## Liver proteome of male and female mice with Apc/Smad4 intestinal carcinoma-associated cachexia and wild-type littermates (rows 1–137 of 274)

Mice carrying an Apc truncation (Δ716) and a Smad4 null allele on the same chromosome lose the remaining wild-type copies and develop multiple invasive intestinal carcinomas. They become severely cachectic and are usually moribund within about four months of age. Livers were taken from these mice and from wild-type littermates of both sexes on a C57BL/6N background. Mouse liver normally shows strong sex differences in drug- and lipid-metabolising enzymes and in secreted major urinary proteins.

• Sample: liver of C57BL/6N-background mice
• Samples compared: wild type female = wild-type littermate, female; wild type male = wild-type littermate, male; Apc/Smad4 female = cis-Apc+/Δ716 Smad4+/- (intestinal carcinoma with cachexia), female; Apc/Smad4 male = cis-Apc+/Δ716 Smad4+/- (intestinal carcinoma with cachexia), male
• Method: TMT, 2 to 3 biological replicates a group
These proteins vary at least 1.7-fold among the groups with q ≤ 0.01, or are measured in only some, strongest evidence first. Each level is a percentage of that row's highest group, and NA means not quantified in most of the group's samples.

{"gene": "Mup1", "description": "Major urinary protein 1", "wild type female": 39, "wild type male": 100, "Apc/Smad4 female": 8, "Apc/Smad4 male": 10}
{"gene": "Mt1", "description": "Metallothionein-1", "wild type female": 15, "wild type male": 13, "Apc/Smad4 female": 80, "Apc/Smad4 male": 100}
{"gene": "Mup2", "description": "Major urinary protein 2", "wild type female": 81, "wild type male": 100, "Apc/Smad4 female": 9, "Apc/Smad4 male": 11}
{"gene": "Mup20", "description": "Major urinary protein 20", "wild type female": 18, "wild type male": 100, "Apc/Smad4 female": 15, "Apc/Smad4 male": 19}
{"gene": "Cyp4a12b", "description": "Cytochrome P450 4A12B", "wild type female": 24, "wild type male": 100, "Apc/Smad4 female": 25, "Apc/Smad4 male": 25}
{"gene": "Mup17", "description": "Major urinary protein 17", "wild type female": 36, "wild type male": 100, "Apc/Smad4 female": 19, "Apc/Smad4 male": 20}
{"gene": "Ca3", "description": "Carbonic anhydrase 3", "wild type female": 63, "wild type male": 100, "Apc/Smad4 female": 17, "Apc/Smad4 male": 16}
{"gene": "Acot3", "description": "Acyl-coenzyme A thioesterase 3", "wild type female": 100, "wild type male": 25, "Apc/Smad4 female": 28, "Apc/Smad4 male": 19}
{"gene": "Cyp4a10", "description": "Cytochrome P450 4A10", "wild type female": 100, "wild type male": 54, "Apc/Smad4 female": 22, "Apc/Smad4 male": 23}
{"gene": "Cyp4a12a", "description": "Cytochrome P450 4A12A", "wild type female": 24, "wild type male": 100, "Apc/Smad4 female": 27, "Apc/Smad4 male": 23}
{"gene": "Cyp2c55", "description": "Cytochrome P450 2C55", "wild type female": 100, "wild type male": 53, "Apc/Smad4 female": 21, "Apc/Smad4 male": 21}
{"gene": "Nudt7", "description": "Peroxisomal coenzyme A diphosphatase NUDT7", "wild type female": 48, "wild type male": 100, "Apc/Smad4 female": 20, "Apc/Smad4 male": 25}
{"gene": "Sult2a8", "description": "Sulfotransferase 2A8", "wild type female": 35, "wild type male": 100, "Apc/Smad4 female": 16, "Apc/Smad4 male": 20}
{"gene": "Cnot1", "description": "CCR4-NOT transcription complex subunit 1", "wild type female": 21, "wild type male": 100, "Apc/Smad4 female": 26, "Apc/Smad4 male": 56}
{"gene": "Slc25a45", "description": "Solute carrier family 25 member 45", "wild type female": 53, "wild type male": 100, "Apc/Smad4 female": 17, "Apc/Smad4 male": 18}
{"gene": "Sult3a1", "description": "Amine sulfotransferase", "wild type female": 100, "wild type male": 24, "Apc/Smad4 female": 35, "Apc/Smad4 male": 27}
{"gene": "Gstp1", "description": "Glutathione S-transferase P 1", "wild type female": 23, "wild type male": 100, "Apc/Smad4 female": 27, "Apc/Smad4 male": 53}
{"gene": "Hpgd", "description": "15-hydroxyprostaglandin dehydrogenase [NAD(+)]", "wild type female": 100, "wild type male": 83, "Apc/Smad4 female": 27, "Apc/Smad4 male": 28}
{"gene": "Cyp7b1", "description": "Cytochrome P450 7B1", "wild type female": 48, "wild type male": 100, "Apc/Smad4 female": 18, "Apc/Smad4 male": 31}
{"gene": "Cyp1a2", "description": "Cytochrome P450 1A2", "wild type female": 78, "wild type male": 100, "Apc/Smad4 female": 30, "Apc/Smad4 male": 36}
{"gene": "Cyp4v2", "description": "Cytochrome P450 4V2", "wild type female": 56, "wild type male": 100, "Apc/Smad4 female": 29, "Apc/Smad4 male": 34}
{"gene": "Acaa1b", "description": "3-ketoacyl-CoA thiolase B, peroxisomal", "wild type female": 79, "wild type male": 100, "Apc/Smad4 female": 31, "Apc/Smad4 male": 30}
{"gene": "Mt2", "description": "Metallothionein-2", "wild type female": 31, "wild type male": 26, "Apc/Smad4 female": 81, "Apc/Smad4 male": 100}
{"gene": "Cyp2a5", "description": "Cytochrome P450 2A5", "wild type female": 89, "wild type male": 100, "Apc/Smad4 female": 27, "Apc/Smad4 male": 26}
{"gene": "Selenbp2", "description": "Selenium-binding protein 2", "wild type female": 18, "wild type male": 100, "Apc/Smad4 female": 21, "Apc/Smad4 male": 92}
{"gene": "Ugt2b17", "description": "UDP-glucuronosyltransferase 2B17", "wild type female": 73, "wild type male": 100, "Apc/Smad4 female": 24, "Apc/Smad4 male": 30}
{"gene": "Inmt", "description": "Indolethylamine N-methyltransferase", "wild type female": 89, "wild type male": 100, "Apc/Smad4 female": 37, "Apc/Smad4 male": 23}
{"gene": "Cyp4a14", "description": "Cytochrome P450 4A14", "wild type female": 100, "wild type male": 67, "Apc/Smad4 female": 38, "Apc/Smad4 male": 28}
{"gene": "Rab5a", "description": "Ras-related protein Rab-5A", "wild type female": 55, "wild type male": 100, "Apc/Smad4 female": 32, "Apc/Smad4 male": 37}
{"gene": "Acot1", "description": "Acyl-coenzyme A thioesterase 1", "wild type female": 100, "wild type male": 67, "Apc/Smad4 female": 42, "Apc/Smad4 male": 33}
{"gene": "Hp", "description": "Haptoglobin", "wild type female": 25, "wild type male": 28, "Apc/Smad4 female": 61, "Apc/Smad4 male": 100}
{"gene": "Me1", "description": "NADP-dependent malic enzyme", "wild type female": 89, "wild type male": 100, "Apc/Smad4 female": 37, "Apc/Smad4 male": 34}
{"gene": "Aldh3a2", "description": "Aldehyde dehydrogenase family 3 member A2", "wild type female": 100, "wild type male": 93, "Apc/Smad4 female": 35, "Apc/Smad4 male": 32}
{"gene": "Mup3", "description": "Major urinary protein 3", "wild type female": 51, "wild type male": 100, "Apc/Smad4 female": 37, "Apc/Smad4 male": 37}
{"gene": "Cyp2c40", "description": "Cytochrome P450 2C40", "wild type female": 100, "wild type male": 41, "Apc/Smad4 female": 35, "Apc/Smad4 male": 31}
{"gene": "Gsta2", "description": "Glutathione S-transferase A2", "wild type female": 93, "wild type male": 100, "Apc/Smad4 female": 27, "Apc/Smad4 male": 28}
{"gene": "Cyp2c37", "description": "Cytochrome P450 2C37", "wild type female": 100, "wild type male": 63, "Apc/Smad4 female": 32, "Apc/Smad4 male": 32}
{"gene": "Cyp2b9", "description": "Cytochrome P450 2B9", "wild type female": 100, "wild type male": 38, "Apc/Smad4 female": 50, "Apc/Smad4 male": 34}
{"gene": "Ces1e", "description": "Carboxylesterase 1E", "wild type female": 72, "wild type male": 100, "Apc/Smad4 female": 36, "Apc/Smad4 male": 38}
{"gene": "Cyp2a4", "description": "Cytochrome P450 2A4", "wild type female": 81, "wild type male": 100, "Apc/Smad4 female": 26, "Apc/Smad4 male": 27}
{"gene": "Aldh1a1", "description": "Aldehyde dehydrogenase 1A1", "wild type female": 81, "wild type male": 100, "Apc/Smad4 female": 31, "Apc/Smad4 male": 37}
{"gene": "Acsl1", "description": "Long-chain-fatty-acid--CoA ligase 1", "wild type female": 81, "wild type male": 100, "Apc/Smad4 female": 40, "Apc/Smad4 male": 38}
{"gene": "Fabp5", "description": "Fatty acid-binding protein 5", "wild type female": 30, "wild type male": 28, "Apc/Smad4 female": 100, "Apc/Smad4 male": 88}
{"gene": "Ces3a", "description": "Carboxylesterase 3A", "wild type female": 58, "wild type male": 100, "Apc/Smad4 female": 26, "Apc/Smad4 male": 48}
{"gene": "Rbm3", "description": "RNA-binding protein 3", "wild type female": 28, "wild type male": 25, "Apc/Smad4 female": 100, "Apc/Smad4 male": 80}
{"gene": "Ina", "description": "Alpha-internexin", "wild type female": 66, "wild type male": 32, "Apc/Smad4 female": 69, "Apc/Smad4 male": 100}
{"gene": "Slco1a1", "description": "Solute carrier organic anion transporter family member 1A1", "wild type female": 46, "wild type male": 100, "Apc/Smad4 female": 27, "Apc/Smad4 male": 36}
{"gene": "Cyp2d9", "description": "Cytochrome P450 2D9", "wild type female": 41, "wild type male": 100, "Apc/Smad4 female": 43, "Apc/Smad4 male": 65}
{"gene": "Rbp1", "description": "Retinol-binding protein 1", "wild type female": 43, "wild type male": 44, "Apc/Smad4 female": 97, "Apc/Smad4 male": 100}
{"gene": "Fabp2", "description": "Fatty acid-binding protein, intestinal", "wild type female": 87, "wild type male": 100, "Apc/Smad4 female": 43, "Apc/Smad4 male": 40}
{"gene": "Serpinb1a", "description": "Leukocyte elastase inhibitor A", "wild type female": 100, "wild type male": 72, "Apc/Smad4 female": 40, "Apc/Smad4 male": 41}
{"gene": "Cyp2b19", "description": "Cytochrome P450 2B19", "wild type female": 100, "wild type male": 49, "Apc/Smad4 female": 68, "Apc/Smad4 male": 27}
{"gene": "Orm1", "description": "Alpha-1-acid glycoprotein 1", "wild type female": 34, "wild type male": 39, "Apc/Smad4 female": 69, "Apc/Smad4 male": 100}
{"gene": "Clmn", "description": "Calmin", "wild type female": 55, "wild type male": 100, "Apc/Smad4 female": 37, "Apc/Smad4 male": 39}
{"gene": "Eno2", "description": "Gamma-enolase", "wild type female": 35, "wild type male": 100, "Apc/Smad4 female": 35, "Apc/Smad4 male": 60}
{"gene": "Ephx2", "description": "Bifunctional epoxide hydrolase 2", "wild type female": 74, "wild type male": 100, "Apc/Smad4 female": 42, "Apc/Smad4 male": 44}
{"gene": "Cyp2c50", "description": "Cytochrome P450 2C50", "wild type female": 100, "wild type male": 92, "Apc/Smad4 female": 33, "Apc/Smad4 male": 41}
{"gene": "Keg1", "description": "Glycine N-acyltransferase-like protein Keg1", "wild type female": 56, "wild type male": 100, "Apc/Smad4 female": 29, "Apc/Smad4 male": 31}
{"gene": "Ttr", "description": "Transthyretin", "wild type female": 91, "wild type male": 100, "Apc/Smad4 female": 41, "Apc/Smad4 male": 46}
{"gene": "Ahsp", "description": "Alpha-hemoglobin-stabilizing protein", "wild type female": 43, "wild type male": 27, "Apc/Smad4 female": 81, "Apc/Smad4 male": 100}
{"gene": "S100a9", "description": "Protein S100-A9", "wild type female": 37, "wild type male": 36, "Apc/Smad4 female": 100, "Apc/Smad4 male": 99}
{"gene": "Alkbh5", "description": "RNA demethylase ALKBH5", "wild type female": 26, "wild type male": 42, "Apc/Smad4 female": 100, "Apc/Smad4 male": 72}
{"gene": "Ehhadh", "description": "Peroxisomal bifunctional enzyme", "wild type female": 100, "wild type male": 97, "Apc/Smad4 female": 45, "Apc/Smad4 male": 42}
{"gene": "Fads2", "description": "Acyl-CoA 6-desaturase", "wild type female": 100, "wild type male": 71, "Apc/Smad4 female": 36, "Apc/Smad4 male": 50}
{"gene": "Serpina1a", "description": "Alpha-1-antitrypsin 1-1", "wild type female": 70, "wild type male": 100, "Apc/Smad4 female": 38, "Apc/Smad4 male": 47}
{"gene": "Ifih1", "description": "Interferon-induced helicase C domain-containing protein 1", "wild type female": 100, "wild type male": 86, "Apc/Smad4 female": 48, "Apc/Smad4 male": 33}
{"gene": "Hba", "description": "Hemoglobin subunit alpha", "wild type female": 80, "wild type male": 100, "Apc/Smad4 female": 32, "Apc/Smad4 male": 33}
{"gene": "Tgm2", "description": "Protein-glutamine gamma-glutamyltransferase 2", "wild type female": 36, "wild type male": 34, "Apc/Smad4 female": 100, "Apc/Smad4 male": 91}
{"gene": "Hsd3b5", "description": "NADPH-dependent 3-keto-steroid reductase Hsd3b5", "wild type female": 36, "wild type male": 100, "Apc/Smad4 female": 38, "Apc/Smad4 male": 49}
{"gene": "Hsd17b11", "description": "Estradiol 17-beta-dehydrogenase 11", "wild type female": 76, "wild type male": 100, "Apc/Smad4 female": 45, "Apc/Smad4 male": 51}
{"gene": "Ephx1", "description": "Epoxide hydrolase 1", "wild type female": 81, "wild type male": 100, "Apc/Smad4 female": 41, "Apc/Smad4 male": 53}
{"gene": "Cyp2e1", "description": "Cytochrome P450 2E1", "wild type female": 100, "wild type male": 85, "Apc/Smad4 female": 38, "Apc/Smad4 male": 44}
{"gene": "Hbb-b1", "description": "Hemoglobin subunit beta-1", "wild type female": 81, "wild type male": 100, "Apc/Smad4 female": 35, "Apc/Smad4 male": 37}
{"gene": "Idi1", "description": "Isopentenyl-diphosphate Delta-isomerase 1", "wild type female": 40, "wild type male": 33, "Apc/Smad4 female": 80, "Apc/Smad4 male": 100}
{"gene": "Gsta4", "description": "Glutathione S-transferase A4", "wild type female": 88, "wild type male": 100, "Apc/Smad4 female": 38, "Apc/Smad4 male": 40}
{"gene": "Serpina3n", "description": "Serine protease inhibitor A3N", "wild type female": 39, "wild type male": 44, "Apc/Smad4 female": 100, "Apc/Smad4 male": 98}
{"gene": "Ttc39c", "description": "Tetratricopeptide repeat protein 39C", "wild type female": 42, "wild type male": 100, "Apc/Smad4 female": 43, "Apc/Smad4 male": 47}
{"gene": "Fmo3", "description": "Flavin-containing monooxygenase 3", "wild type female": 89, "wild type male": 40, "Apc/Smad4 female": 100, "Apc/Smad4 male": 41}
{"gene": "Ftl1", "description": "Ferritin light chain 1", "wild type female": 100, "wild type male": 63, "Apc/Smad4 female": 43, "Apc/Smad4 male": 45}
{"gene": "Aox3", "description": "Aldehyde oxidase 3", "wild type female": 56, "wild type male": 100, "Apc/Smad4 female": 40, "Apc/Smad4 male": 47}
{"gene": "Ugt3a1", "description": "UDP-glucuronosyltransferase 3A1", "wild type female": 100, "wild type male": 85, "Apc/Smad4 female": 40, "Apc/Smad4 male": 50}
{"gene": "Cyp2c29", "description": "Cytochrome P450 2C29", "wild type female": 68, "wild type male": 100, "Apc/Smad4 female": 41, "Apc/Smad4 male": 42}
{"gene": "Cmbl", "description": "Carboxymethylenebutenolidase homolog", "wild type female": 100, "wild type male": 93, "Apc/Smad4 female": 46, "Apc/Smad4 male": 51}
{"gene": "Cyp2c54", "description": "Cytochrome P450 2C54", "wild type female": 100, "wild type male": 87, "Apc/Smad4 female": 35, "Apc/Smad4 male": 38}
{"gene": "Slc22a1", "description": "Solute carrier family 22 member 1", "wild type female": 100, "wild type male": 88, "Apc/Smad4 female": 42, "Apc/Smad4 male": 48}
{"gene": "Orm2", "description": "Alpha-1-acid glycoprotein 2", "wild type female": 44, "wild type male": 39, "Apc/Smad4 female": 62, "Apc/Smad4 male": 100}
{"gene": "Fth1", "description": "Ferritin heavy chain", "wild type female": 100, "wild type male": 56, "Apc/Smad4 female": 42, "Apc/Smad4 male": 39}
{"gene": "Serpina1e", "description": "Alpha-1-antitrypsin 1-5", "wild type female": 41, "wild type male": 89, "Apc/Smad4 female": 70, "Apc/Smad4 male": 100}
{"gene": "Krt8", "description": "Keratin, type II cytoskeletal 8", "wild type female": 47, "wild type male": 54, "Apc/Smad4 female": 71, "Apc/Smad4 male": 100}
{"gene": "Cyp2c23", "description": "Cytochrome P450 2C44", "wild type female": 99, "wild type male": 100, "Apc/Smad4 female": 38, "Apc/Smad4 male": 52}
{"gene": "Hsd3b3", "description": "3 beta-hydroxysteroid dehydrogenase/Delta 5-->4-isomerase type 3", "wild type female": 66, "wild type male": 100, "Apc/Smad4 female": 38, "Apc/Smad4 male": 46}
{"gene": "Crot", "description": "Peroxisomal carnitine O-octanoyltransferase", "wild type female": 100, "wild type male": 77, "Apc/Smad4 female": 45, "Apc/Smad4 male": 46}
{"gene": "Apoc1", "description": "Apolipoprotein C-I", "wild type female": 90, "wild type male": 100, "Apc/Smad4 female": 34, "Apc/Smad4 male": 53}
{"gene": "Serpina1d", "description": "Alpha-1-antitrypsin 1-4", "wild type female": 67, "wild type male": 100, "Apc/Smad4 female": 43, "Apc/Smad4 male": 58}
{"gene": "Ldha", "description": "L-lactate dehydrogenase A chain", "wild type female": 45, "wild type male": 47, "Apc/Smad4 female": 100, "Apc/Smad4 male": 86}
{"gene": "Cd302", "description": "CD302 antigen", "wild type female": 52, "wild type male": 51, "Apc/Smad4 female": 100, "Apc/Smad4 male": 100}
{"gene": "Tmem38b", "description": "Trimeric intracellular cation channel type B", "wild type female": 47, "wild type male": 46, "Apc/Smad4 female": 88, "Apc/Smad4 male": 100}
{"gene": "Krt18", "description": "Keratin, type I cytoskeletal 18", "wild type female": 49, "wild type male": 53, "Apc/Smad4 female": 71, "Apc/Smad4 male": 100}
{"gene": "Tapbpl", "description": "Tapasin-related protein", "wild type female": 60, "wild type male": 40, "Apc/Smad4 female": 100, "Apc/Smad4 male": 97}
{"gene": "Tfrc", "description": "Transferrin receptor protein 1", "wild type female": 45, "wild type male": 49, "Apc/Smad4 female": 100, "Apc/Smad4 male": 90}
{"gene": "Coq8a", "description": "Atypical kinase COQ8A, mitochondrial", "wild type female": 89, "wild type male": 100, "Apc/Smad4 female": 50, "Apc/Smad4 male": 56}
{"gene": "Fdps", "description": "Farnesyl pyrophosphate synthase", "wild type female": 39, "wild type male": 38, "Apc/Smad4 female": 72, "Apc/Smad4 male": 100}
{"gene": "Abcd2", "description": "ATP-binding cassette sub-family D member 2", "wild type female": 94, "wild type male": 39, "Apc/Smad4 female": 100, "Apc/Smad4 male": 97}
{"gene": "Hgsnat", "description": "Heparan-alpha-glucosaminide N-acetyltransferase", "wild type female": 48, "wild type male": 45, "Apc/Smad4 female": 100, "Apc/Smad4 male": 89}
{"gene": "Serpina3m", "description": "Serine protease inhibitor A3M", "wild type female": 31, "wild type male": 31, "Apc/Smad4 female": 100, "Apc/Smad4 male": 77}
{"gene": "Scd1", "description": "Acyl-CoA desaturase 1", "wild type female": 53, "wild type male": 100, "Apc/Smad4 female": 36, "Apc/Smad4 male": 62}
{"gene": "H1-5", "description": "Histone H1.5", "wild type female": 54, "wild type male": 50, "Apc/Smad4 female": 100, "Apc/Smad4 male": 81}
{"gene": "Acot2", "description": "Acyl-coenzyme A thioesterase 2, mitochondrial", "wild type female": 100, "wild type male": 67, "Apc/Smad4 female": 76, "Apc/Smad4 male": 48}
{"gene": "Fmo1", "description": "Flavin-containing monooxygenase 1", "wild type female": 100, "wild type male": 74, "Apc/Smad4 female": 53, "Apc/Smad4 male": 53}
{"gene": "Oat", "description": "Ornithine aminotransferase, mitochondrial", "wild type female": 100, "wild type male": 93, "Apc/Smad4 female": 69, "Apc/Smad4 male": 45}
{"gene": "Hibadh", "description": "3-hydroxyisobutyrate dehydrogenase, mitochondrial", "wild type female": 100, "wild type male": 95, "Apc/Smad4 female": 54, "Apc/Smad4 male": 44}
{"gene": "Nags", "description": "N-acetylglutamate synthase, mitochondrial", "wild type female": 65, "wild type male": 100, "Apc/Smad4 female": 47, "Apc/Smad4 male": 46}
{"gene": "Etnppl", "description": "Ethanolamine-phosphate phospho-lyase", "wild type female": 78, "wild type male": 100, "Apc/Smad4 female": 54, "Apc/Smad4 male": 43}
{"gene": "Ddx3y", "description": "ATP-dependent RNA helicase DDX3Y", "wild type female": 40, "wild type male": 77, "Apc/Smad4 female": 45, "Apc/Smad4 male": 100}
{"gene": "Slmap", "description": "Sarcolemmal membrane-associated protein", "wild type female": 100, "wild type male": 84, "Apc/Smad4 female": 48, "Apc/Smad4 male": 50}
{"gene": "Parp3", "description": "Protein mono-ADP-ribosyltransferase PARP3", "wild type female": 43, "wild type male": 50, "Apc/Smad4 female": 95, "Apc/Smad4 male": 100}
{"gene": "Cyp3a11", "description": "Cytochrome P450 3A11", "wild type female": 76, "wild type male": 100, "Apc/Smad4 female": 46, "Apc/Smad4 male": 54}
{"gene": "Acly", "description": "ATP-citrate synthase", "wild type female": 94, "wild type male": 100, "Apc/Smad4 female": 47, "Apc/Smad4 male": 60}
{"gene": "Commd2", "description": "COMM domain-containing protein 2", "wild type female": 43, "wild type male": 52, "Apc/Smad4 female": 77, "Apc/Smad4 male": 100}
{"gene": "Cdo1", "description": "Cysteine dioxygenase type 1", "wild type female": 47, "wild type male": 38, "Apc/Smad4 female": 100, "Apc/Smad4 male": 65}
{"gene": "Fgg", "description": "Fibrinogen gamma chain", "wild type female": 36, "wild type male": 43, "Apc/Smad4 female": 68, "Apc/Smad4 male": 100}
{"gene": "Saa2", "description": "Serum amyloid A-2 protein", "wild type female": 32, "wild type male": 35, "Apc/Smad4 female": 83, "Apc/Smad4 male": 100}
{"gene": "Hpx", "description": "Hemopexin", "wild type female": 50, "wild type male": 53, "Apc/Smad4 female": 77, "Apc/Smad4 male": 100}
{"gene": "Hao1", "description": "2-Hydroxyacid oxidase 1", "wild type female": 45, "wild type male": 62, "Apc/Smad4 female": 100, "Apc/Smad4 male": 100}
{"gene": "Clasp2", "description": "CLIP-associating protein 2", "wild type female": 51, "wild type male": 49, "Apc/Smad4 female": 83, "Apc/Smad4 male": 100}
{"gene": "Gys2", "description": "Glycogen [starch] synthase, liver", "wild type female": 79, "wild type male": 100, "Apc/Smad4 female": 56, "Apc/Smad4 male": 51}
{"gene": "Ces1f", "description": "Carboxylesterase 1F", "wild type female": 94, "wild type male": 100, "Apc/Smad4 female": 42, "Apc/Smad4 male": 55}
{"gene": "Ddah1", "description": "N(G),N(G)-dimethylarginine dimethylaminohydrolase 1", "wild type female": 93, "wild type male": 100, "Apc/Smad4 female": 55, "Apc/Smad4 male": 50}
{"gene": "Lcn2", "description": "Neutrophil gelatinase-associated lipocalin", "wild type female": 47, "wild type male": 49, "Apc/Smad4 female": 86, "Apc/Smad4 male": 100}
{"gene": "Isyna1", "description": "Inositol-3-phosphate synthase 1", "wild type female": 49, "wild type male": 52, "Apc/Smad4 female": 77, "Apc/Smad4 male": 100}
{"gene": "Nat8f1", "description": "N-acetyltransferase 8F1", "wild type female": 100, "wild type male": 98, "Apc/Smad4 female": 42, "Apc/Smad4 male": 56}
{"gene": "Cd1d1", "description": "Antigen-presenting glycoprotein CD1d1", "wild type female": 100, "wild type male": 61, "Apc/Smad4 female": 48, "Apc/Smad4 male": 47}
{"gene": "Ces3b", "description": "Carboxylesterase 3B", "wild type female": 75, "wild type male": 100, "Apc/Smad4 female": 39, "Apc/Smad4 male": 58}
{"gene": "Serpina1b", "description": "Alpha-1-antitrypsin 1-2", "wild type female": 82, "wild type male": 100, "Apc/Smad4 female": 51, "Apc/Smad4 male": 59}
{"gene": "Gcat", "description": "2-amino-3-ketobutyrate coenzyme A ligase, mitochondrial", "wild type female": 90, "wild type male": 100, "Apc/Smad4 female": 57, "Apc/Smad4 male": 50}
{"gene": "Dhcr7", "description": "7-dehydrocholesterol reductase", "wild type female": 45, "wild type male": 43, "Apc/Smad4 female": 76, "Apc/Smad4 male": 100}
{"gene": "Arl6ip1", "description": "ADP-ribosylation factor-like protein 6-interacting protein 1", "wild type female": 79, "wild type male": 100, "Apc/Smad4 female": 52, "Apc/Smad4 male": 57}

Male-biased liver proteins (major urinary proteins, Cyp4a12a/b, carbonic anhydrase 3) peak in wild-type males, and female-biased ones (Cyp4a10, Sult3a1, Acot3, Cyp2c55) peak in wild-type females. In tumour-bearing mice of both sexes these proteins sit at similar low levels, so the normal sex difference is largely lost. Metallothioneins and haptoglobin, which are induced by inflammation, are highest in the tumour-bearing groups.